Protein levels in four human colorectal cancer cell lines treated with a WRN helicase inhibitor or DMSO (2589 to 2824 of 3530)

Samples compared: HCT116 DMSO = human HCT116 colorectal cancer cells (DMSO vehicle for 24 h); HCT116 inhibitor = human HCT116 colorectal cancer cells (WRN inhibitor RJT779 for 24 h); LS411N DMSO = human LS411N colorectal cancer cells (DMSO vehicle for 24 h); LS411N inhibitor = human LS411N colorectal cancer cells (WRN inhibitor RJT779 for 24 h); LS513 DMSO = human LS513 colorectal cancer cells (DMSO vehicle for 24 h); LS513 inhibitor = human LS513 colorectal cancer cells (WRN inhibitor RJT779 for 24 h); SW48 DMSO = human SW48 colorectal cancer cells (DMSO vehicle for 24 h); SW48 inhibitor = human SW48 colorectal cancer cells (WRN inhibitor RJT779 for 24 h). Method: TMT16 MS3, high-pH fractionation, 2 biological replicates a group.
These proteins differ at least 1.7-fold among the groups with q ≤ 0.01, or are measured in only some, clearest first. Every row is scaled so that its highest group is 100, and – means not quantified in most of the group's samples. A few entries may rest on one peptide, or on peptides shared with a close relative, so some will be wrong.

gene	protein	HCT116 DMSO	HCT116 inhibitor	LS411N DMSO	LS411N inhibitor	LS513 DMSO	LS513 inhibitor	SW48 DMSO	SW48 inhibitor
RMC1	Regulator of MON1-CCZ1 complex	50	43	55	58	100	88	66	66
FXR2	RNA-binding protein FXR2	100	92	60	80	44	46	49	55
CLIC4	Chloride intracellular channel protein 4	100	96	84	81	36	38	86	73
GNG10	Guanine nucleotide-binding protein G(I)/G(S)/G(O) subunit gamma-10	77	79	39	55	50	33	89	100
SYNJ2	Synaptojanin-2	44	42	76	78	98	100	57	52
SDE2	Splicing regulator SDE2	76	83	45	43	63	70	100	95
LRRC20	Leucine-rich repeat-containing protein 20	49	46	92	100	50	55	85	71
DHX38	Pre-mRNA-splicing factor ATP-dependent RNA helicase PRP16	87	86	57	66	50	49	92	100
RP9	Retinitis pigmentosa 9 protein	59	55	76	70	44	46	100	88
GIPC1	PDZ domain-containing protein GIPC1	47	47	64	62	100	100	68	64
MDC1	Mediator of DNA damage checkpoint protein 1	94	81	88	100	36	35	40	41
GPN3	GPN-loop GTPase 3	98	100	92	63	37	36	54	52
DDX46	Probable ATP-dependent RNA helicase DDX46	100	99	71	69	63	60	46	51
NT5C3B	7-methylguanosine phosphate-specific 5'-nucleotidase	52	57	100	94	42	53	39	50
STEAP3	Metalloreductase STEAP3	32	36	60	49	50	47	100	96
PTDSS1	Phosphatidylserine synthase 1	66	66	73	89	35	43	100	93
CXADR	Coxsackievirus and adenovirus receptor	58	52	40	47	81	80	100	75
CPT1A	Carnitine O-palmitoyltransferase 1, liver isoform	59	58	83	100	90	90	47	48
TRIM23	E3 ubiquitin-protein ligase TRIM23	49	39	36	42	62	66	78	100
COP1	E3 ubiquitin-protein ligase COP1	33	43	48	35	100	78	51	56
NEMF	Ribosome quality control complex subunit NEMF	69	65	58	57	55	45	100	90
GRSF1	G-rich sequence factor 1	95	100	53	42	53	54	59	61
BCLAF3	BCLAF1 and THRAP3 family member 3	42	42	99	100	54	68	77	89
FAM114A2	Protein FAM114A2	69	69	51	46	100	100	84	74
FAAP100	Fanconi anemia core complex-associated protein 100	84	100	65	64	43	34	79	79
DNAAF5	Dynein axonemal assembly factor 5	100	92	49	52	94	90	54	48
MSH6	DNA mismatch repair protein Msh6	100	90	95	100	54	46	53	44
DCUN1D5	DCN1-like protein 5	97	85	69	70	37	50	100	99
CFAP36	Cilia- and flagella-associated protein 36	88	93	89	100	40	40	80	91
PARP2	Poly [ADP-ribose] polymerase 2	93	100	46	42	35	37	91	82
VAMP8	Vesicle-associated membrane protein 8	62	62	46	46	100	92	89	90
PRAG1	Inactive tyrosine-protein kinase PRAG1	60	64	68	55	98	100	37	49
PRPSAP2	Phosphoribosyl pyrophosphate synthase-associated protein 2	85	79	100	94	42	47	65	66
DPH6	Diphthine--ammonia ligase	59	69	100	76	69	52	35	33
PDIA3	Protein disulfide-isomerase A3	47	47	96	82	61	62	100	93
FAM169A	Soluble lamin-associated protein of 75 kDa	42	51	40	43	88	82	69	100
DDRGK1	DDRGK domain-containing protein 1	36	45	64	82	68	76	91	100
ACSF3	Malonate--CoA ligase ACSF3, mitochondrial	92	99	44	42	71	53	96	100
SHMT1	Serine hydroxymethyltransferase, cytosolic	51	47	94	100	41	41	61	51
DNAJC10	DnaJ homolog subfamily C member 10	42	41	87	100	67	67	39	41
ZWILCH	Protein zwilch homolog	39	39	92	100	58	61	47	39
CCDC137	Coiled-coil domain-containing protein 137	97	100	45	45	44	48	56	60
RAB3GAP1	Rab3 GTPase-activating protein catalytic subunit	77	76	56	50	100	94	55	50
HELZ2	3'-5' exoribonuclease HELZ2	91	100	94	88	58	56	36	44
CAMSAP3	Calmodulin-regulated spectrin-associated protein 3	49	48	100	96	76	75	68	66
PALD1	Paladin	45	50	52	55	100	99	57	52
CYFIP2	Cytoplasmic FMR1-interacting protein 2	42	54	44	42	61	63	85	100
RPS19BP1	Active regulator of SIRT1	100	89	55	55	50	43	68	71
SAMD12	Sterile alpha motif domain-containing protein 12	43	51	69	65	91	100	76	74
PBXIP1	Pre-B-cell leukemia transcription factor-interacting protein 1	67	64	42	50	100	94	40	38
DHRS7B	Dehydrogenase/reductase SDR family member 7B	38	41	100	88	98	76	50	45
MIA3	Transport and Golgi organization protein 1 homolog	72	71	61	66	100	93	54	49
EEF2	Elongation factor 2	100	99	58	51	57	55	53	48
TPD52	Tumor protein D52	78	73	86	100	58	58	45	36
ILKAP	Integrin-linked kinase-associated serine/threonine phosphatase 2C	100	95	51	47	48	43	52	52
ASAP1	Arf-GAP with SH3 domain, ANK repeat and PH domain-containing protein 1	100	97	52	61	52	40	67	67
LRRC8E	Volume-regulated anion channel subunit LRRC8E	86	90	45	48	49	58	100	92
DEPDC5	GATOR1 complex protein DEPDC5	35	36	70	72	82	95	100	98
ALG2	Alpha-1,3/1,6-mannosyltransferase ALG2	45	45	59	63	100	89	81	79
BSG	Basigin	100	81	36	42	57	57	92	72
NBN	Nibrin	47	49	62	71	100	99	78	79
RPA2	Replication protein A 32 kDa subunit	86	96	69	72	52	50	100	96
C1orf167	Uncharacterized protein C1orf167	42	43	35	51	85	100	50	56
CPD	Carboxypeptidase D	94	85	100	98	42	43	77	68
CNPY2	Protein canopy homolog 2	44	41	100	98	42	48	72	72
GCA	Grancalcin	46	39	100	98	77	75	83	90
NDUFAF4	NADH dehydrogenase [ubiquinone] 1 alpha subcomplex assembly factor 4	47	49	100	97	57	55	74	80
TLN1	Talin-1	58	59	54	54	100	94	63	59
HSP90AB2P	Putative heat shock protein HSP 90-beta 2	100	90	46	54	42	38	37	37
NAGK	N-acetyl-D-glucosamine kinase	45	55	59	63	95	100	85	86
CASK	Peripheral plasma membrane protein CASK	51	51	95	100	95	98	53	60
APOOL	MICOS complex subunit MIC27	38	39	63	66	89	86	100	86
KIF2C	Kinesin-like protein KIF2C	82	100	49	54	42	41	35	33
APPL2	DCC-interacting protein 13-beta	67	67	45	47	98	100	93	87
RPL36AL	Ribosomal protein eL42-like	100	88	38	43	95	83	78	83
RABEP1	Rab GTPase-binding effector protein 1	59	61	72	74	43	46	100	90
ACAD10	Acyl-CoA dehydrogenase family member 10	43	43	79	86	95	100	49	48
F11R	Junctional adhesion molecule A	85	100	67	73	85	75	42	36
SHTN1	Shootin-1	75	81	70	86	86	100	44	39
ADAT1	tRNA-specific adenosine deaminase 1	33	44	79	93	91	73	67	100
HINT3	Adenosine 5'-monophosphoramidase HINT3	46	44	100	97	65	63	62	63
TTC13	Tetratricopeptide repeat protein 13	42	43	83	87	100	99	56	54
NDUFB11	NADH dehydrogenase [ubiquinone] 1 beta subcomplex subunit 11, mitochondrial	53	51	85	90	92	100	61	54
RPA3	Replication protein A 14 kDa subunit	78	74	64	59	44	48	94	100
KHSRP	Far upstream element-binding protein 2	100	94	70	66	54	50	61	62
CMTR2	Cap-specific mRNA (nucleoside-2'-O-)-methyltransferase 2	71	71	96	94	100	99	47	44
IFI30	Gamma-interferon-inducible lysosomal thiol reductase	36	39	100	72	53	52	34	38
PI4KA	Phosphatidylinositol 4-kinase alpha	94	100	47	46	73	75	68	64
ACTR2	Actin-related protein 2	57	57	47	47	98	100	68	63
MOV10	Helicase MOV-10	77	88	57	66	42	42	90	100
MORF4L1	Mortality factor 4-like protein 1	97	100	81	87	38	41	53	53
CPSF1	Cleavage and polyadenylation specificity factor subunit 1	100	97	84	77	66	66	51	50
MECP2	Methyl-CpG-binding protein 2	67	59	59	48	36	43	100	96
TJP1	Tight junction protein 1	89	86	50	51	72	77	100	94
EEF1B2	Elongation factor 1-beta	100	90	63	64	45	45	68	58
PFAS	Phosphoribosylformylglycinamidine synthase	77	100	53	53	63	58	44	41
TAF15	TATA-binding protein-associated factor 2N	95	100	87	65	37	35	65	65
COG5	Conserved oligomeric Golgi complex subunit 5	47	40	76	76	96	100	79	76
LIMK2	LIM domain kinase 2	45	38	100	85	92	92	49	43
GPI	Glucose-6-phosphate isomerase	74	62	93	100	94	97	45	42
NT5DC1	5'-nucleotidase domain-containing protein 1	77	68	100	96	44	45	44	43
SMYD2	N-lysine methyltransferase SMYD2	65	66	42	45	97	100	69	61
IMP4	U3 small nucleolar ribonucleoprotein protein IMP4	97	100	57	41	43	36	57	59
TDP2	Tyrosyl-DNA phosphodiesterase 2	100	88	77	77	40	38	66	68
EIF3H	Eukaryotic translation initiation factor 3 subunit H	100	94	70	56	50	56	49	49
CCDC59	Thyroid transcription factor 1-associated protein 26	100	94	66	52	45	43	54	55
ZBTB21	Zinc finger and BTB domain-containing protein 21	100	94	38	47	49	52	94	93
LETM1	Mitochondrial proton/calcium exchanger protein	57	56	45	46	68	71	100	100
PACS2	Phosphofurin acidic cluster sorting protein 2	39	48	50	38	68	66	96	100
AP5B1	AP-5 complex subunit beta-1	46	44	56	61	76	70	100	100
SMNDC1	Survival of motor neuron-related-splicing factor 30	100	98	73	75	47	56	78	74
RSL1D1	Ribosomal L1 domain-containing protein 1	95	100	50	55	53	53	77	76
IMP3	U3 small nucleolar ribonucleoprotein protein IMP3	92	100	61	66	47	45	74	82
AKR1A1	Aldo-keto reductase family 1 member A1	69	67	40	41	87	98	100	98
GTPBP3	5-taurinomethyluridine-[tRNA] synthase subunit GTPB3, mitochondrial	65	77	51	39	54	49	88	100
CNTN3	Contactin-3	84	100	35	40	81	77	35	46
SLC25A20	Mitochondrial carnitine/acylcarnitine carrier protein	42	42	37	43	100	93	54	54
TYW3	tRNA wybutosine-synthesizing protein 3 homolog	100	99	80	77	46	52	69	60
VBP1	Prefoldin subunit 3	95	100	79	81	42	41	51	53
COX6B1	Cytochrome c oxidase subunit 6B1	36	40	47	62	96	100	64	58
EIF2S2	Eukaryotic translation initiation factor 2 subunit 2	100	92	46	56	76	77	83	77
SRA1	Steroid receptor RNA activator 1	80	96	100	86	83	91	47	57
USP47	Ubiquitin carboxyl-terminal hydrolase 47	51	51	100	96	74	79	99	91
BCAP31	B-cell receptor-associated protein 31	43	43	75	100	79	82	56	56
MECR	Enoyl-[acyl-carrier-protein] reductase, mitochondrial	47	46	68	74	95	100	49	49
NT5C2	Cytosolic purine 5'-nucleotidase	61	57	83	100	91	95	48	39
CSE1L	Exportin-2	94	97	85	88	51	54	96	100
CDKN2AIP	CDKN2A-interacting protein	44	47	91	100	91	92	93	84
PPP2R5A	Serine/threonine-protein phosphatase 2A 56 kDa regulatory subunit alpha isoform	47	46	61	56	95	100	42	45
LLGL1	Lethal(2) giant larvae protein homolog 1	81	86	67	64	41	44	97	100
ABT1	Activator of basal transcription 1	100	96	55	81	41	49	75	85
NOC3L	Nucleolar complex protein 3 homolog	100	98	56	71	49	52	96	92
CTDP1	RNA polymerase II subunit A C-terminal domain phosphatase	90	80	42	42	100	98	61	59
CMTM4	CKLF-like MARVEL transmembrane domain-containing protein 4	42	47	55	51	100	91	75	81
EHBP1L1	EH domain-binding protein 1-like protein 1	100	98	53	48	89	80	47	47
TOPBP1	DNA topoisomerase 2-binding protein 1	75	92	100	87	48	39	38	48
HASPIN	Serine/threonine-protein kinase haspin	53	44	78	100	35	54	46	38
JUND	Transcription factor JunD	70	100	39	36	40	36	37	50
TRMT6	tRNA (adenine(58)-N(1))-methyltransferase non-catalytic subunit TRM6	43	47	100	91	68	68	47	55
FBXL17	F-box/LRR-repeat protein 17	38	38	47	58	95	100	79	87
NPM1	Nucleophosmin	99	100	80	81	98	98	52	55
SNX1	Sorting nexin-1	64	58	97	93	51	47	88	100
UEVLD	Ubiquitin-conjugating enzyme E2 variant 3	44	47	77	59	98	100	48	45
HOOK2	Protein Hook homolog 2	60	54	91	100	61	61	48	52
E2F3	Transcription factor E2F3	69	76	41	39	58	69	67	100
NSRP1	Nuclear speckle splicing regulatory protein 1	69	68	81	79	48	51	95	100
CHTF18	Chromosome transmission fidelity protein 18 homolog	90	100	67	75	43	46	67	68
LIAS	Lipoyl synthase, mitochondrial	85	100	48	34	79	80	69	72
ANAPC10	Anaphase-promoting complex subunit 10	92	94	53	37	96	100	71	86
IFT20	Intraflagellar transport protein 20 homolog	48	47	76	85	52	55	92	100
NTHL1	Endonuclease III-like protein 1	90	77	91	100	41	49	96	95
CRYBG1	Beta/gamma crystallin domain-containing protein 1	61	65	37	45	94	100	56	61
IDE	Insulin-degrading enzyme	69	72	100	92	64	61	49	46
COX8A	Cytochrome c oxidase subunit 8A, mitochondrial	40	40	51	55	93	100	53	52
ANO1	Anoctamin-1	87	100	83	80	67	85	37	50
ATAD2	ATPase family AAA domain-containing protein 2	89	100	76	75	41	41	38	44
GUK1	Guanylate kinase	50	52	39	40	100	94	53	51
C2orf69	Mitochondrial protein C2orf69	96	100	52	59	40	50	92	94
CAPNS1	Calpain small subunit 1	74	58	53	47	92	100	50	53
RBM19	Probable RNA-binding protein 19	95	100	52	51	47	47	64	60
AAR2	Protein AAR2 homolog	90	88	100	89	48	48	74	75
CC2D1A	Coiled-coil and C2 domain-containing protein 1A	45	48	65	75	100	92	98	95
EIF4G2	Eukaryotic translation initiation factor 4 gamma 2	85	76	98	100	53	54	58	60
RAP1GAP2	Rap1 GTPase-activating protein 2	49	41	67	90	62	70	99	100
PDCD5	Programmed cell death protein 5	82	87	91	100	37	36	46	59
CDK16	Cyclin-dependent kinase 16	54	46	96	100	40	41	93	76
POFUT1	GDP-fucose protein O-fucosyltransferase 1	76	62	90	83	46	49	99	100
SMCHD1	Structural maintenance of chromosomes flexible hinge domain-containing protein 1	100	93	94	89	51	49	80	82
NAT14	Probable N-acetyltransferase 14	100	89	59	77	41	39	84	64
PSMC5	26S proteasome regulatory subunit 8	100	99	62	50	82	79	75	74
HSP90AA1	Heat shock protein HSP 90-alpha	97	100	77	65	37	38	58	60
WDR13	WD repeat-containing protein 13	40	39	100	90	66	58	67	61
CDK18	Cyclin-dependent kinase 18	38	46	35	58	85	100	76	78
IFT81	Intraflagellar transport protein 81 homolog	58	59	82	77	40	35	100	90
AHSA1	Activator of 90 kDa heat shock protein ATPase homolog 1	81	71	81	93	38	41	100	95
LPCAT4	Lysophospholipid acyltransferase LPCAT4	70	68	45	42	100	93	64	68
VPS41	Vacuolar protein sorting-associated protein 41 homolog	67	68	49	47	83	100	99	95
RAB18	Ras-related protein Rab-18	51	52	86	100	53	53	45	43
HEBP2	Heme-binding protein 2	54	48	56	40	100	98	59	53
TRNT1	CCA tRNA nucleotidyltransferase 1, mitochondrial	44	44	63	72	74	77	96	100
SCAF1	Splicing factor, arginine/serine-rich 19	92	100	49	63	50	53	40	50
WBP11	WW domain-binding protein 11	47	47	100	84	47	47	64	62
GSS	Glutathione synthetase	85	100	48	44	95	88	72	79
ODR4	Protein odr-4 homolog	44	46	63	64	92	100	67	64
CK00000005		47	40	42	54	85	91	93	100
CAMK2G	Calcium/calmodulin-dependent protein kinase type II subunit gamma	39	45	45	49	87	74	97	100
PAF1	RNA polymerase II-associated factor 1 homolog	100	99	84	86	53	49	71	81
BLMH	Bleomycin hydrolase	100	95	64	70	46	49	87	87
NKAPD1	Uncharacterized protein NKAPD1	86	86	90	97	41	57	95	100
BAG5	BAG family molecular chaperone regulator 5	44	48	62	65	74	68	100	100
L3MBTL2	Lethal(3)malignant brain tumor-like protein 2	85	84	46	50	99	100	48	52
GTF2A2	Transcription initiation factor IIA subunit 2	72	66	52	65	43	43	100	91
UFL1	E3 UFM1-protein ligase 1	47	49	65	58	71	66	100	88
LYAR	Cell growth-regulating nucleolar protein	100	98	77	85	52	50	72	79
EIF3I	Eukaryotic translation initiation factor 3 subunit I	94	100	72	59	60	50	54	65
ECE1	Endothelin-converting enzyme 1	87	92	82	100	37	36	78	95
ADSL	Adenylosuccinate lyase	100	95	73	66	65	68	51	48
AXIN1	Axin-1	42	42	74	63	63	68	80	100
CWF19L1	CWF19-like protein 1	100	99	65	64	44	41	55	60
HNRNPUL2	Heterogeneous nuclear ribonucleoprotein U-like protein 2	46	45	83	100	63	62	95	87
AK3	GTP:AMP phosphotransferase AK3, mitochondrial	40	49	45	39	100	87	48	53
SLC33A1	Acetyl-coenzyme A transporter 1	40	42	55	69	55	59	100	90
MYO6	Unconventional myosin-VI	77	82	50	48	94	100	50	55
SYNJ2BP	Synaptojanin-2-binding protein	48	53	54	52	100	100	86	81
ATXN2	Ataxin-2	97	100	93	92	48	52	70	73
WDR3	WD repeat-containing protein 3	93	100	63	63	52	58	81	87
STK10	Serine/threonine-protein kinase 10	68	70	55	54	97	100	45	48
TCERG1	Transcription elongation regulator 1	99	93	49	44	100	95	83	87
GRWD1	Glutamate-rich WD repeat-containing protein 1	98	100	71	67	52	51	76	74
SEC61B	Protein transport protein Sec61 subunit beta	50	49	51	49	60	51	100	91
CBFB	Core-binding factor subunit beta	61	56	100	100	53	56	87	85
OSBPL10	Oxysterol-binding protein-related protein 10	66	82	78	100	44	36	59	66
CDC27	Cell division cycle protein 27 homolog	100	88	60	55	50	51	70	69
ANXA11	Annexin A11	49	51	75	71	100	98	75	73
OS9	Protein OS-9	70	58	37	51	100	93	96	100
TERF2IP	Telomeric repeat-binding factor 2-interacting protein 1	93	100	66	53	51	43	45	56
PDCD6IP	Programmed cell death 6-interacting protein	68	63	50	49	100	99	71	63
SAE1	SUMO-activating enzyme subunit 1	100	93	55	46	68	62	61	59
CCDC51	Mitochondrial potassium channel	76	90	65	60	42	41	79	100
LRRC1	Leucine-rich repeat-containing protein 1	59	59	48	50	95	92	100	96
CYP4F11	Cytochrome P450 4F11	88	100	74	71	83	84	47	43
MAIP1	m-AAA protease-interacting protein 1, mitochondrial	86	82	100	90	41	42	83	80
SPINT1	Kunitz-type protease inhibitor 1	59	45	39	46	84	98	100	79
SHANK3	SH3 and multiple ankyrin repeat domains protein 3	71	65	100	95	45	37	36	52
DDX10	Probable ATP-dependent RNA helicase DDX10	92	100	45	46	55	49	50	54
TUBB	Tubulin beta chain	100	97	68	82	48	44	75	65
VPS18	Vacuolar protein sorting-associated protein 18 homolog	70	70	51	54	99	99	94	100
VGLL4	Transcription cofactor vestigial-like protein 4	41	43	88	84	100	88	65	60
PGGT1B	Geranylgeranyl transferase type-1 subunit beta	50	51	43	52	100	96	46	43
EPN1	Epsin-1	56	63	44	51	81	83	85	100
PRMT1	Protein arginine N-methyltransferase 1	100	96	88	89	53	60	58	68
MICALL1	MICAL-like protein 1	37	60	40	36	51	48	67	100
DBI	Acyl-CoA-binding protein	57	55	97	87	100	98	54	42
RNF141	RING finger protein 141	94	100	47	48	51	52	40	42
PPP6R3	Serine/threonine-protein phosphatase 6 regulatory subunit 3	80	75	100	92	55	58	55	52
ARSB	Arylsulfatase B	43	38	43	50	72	70	96	100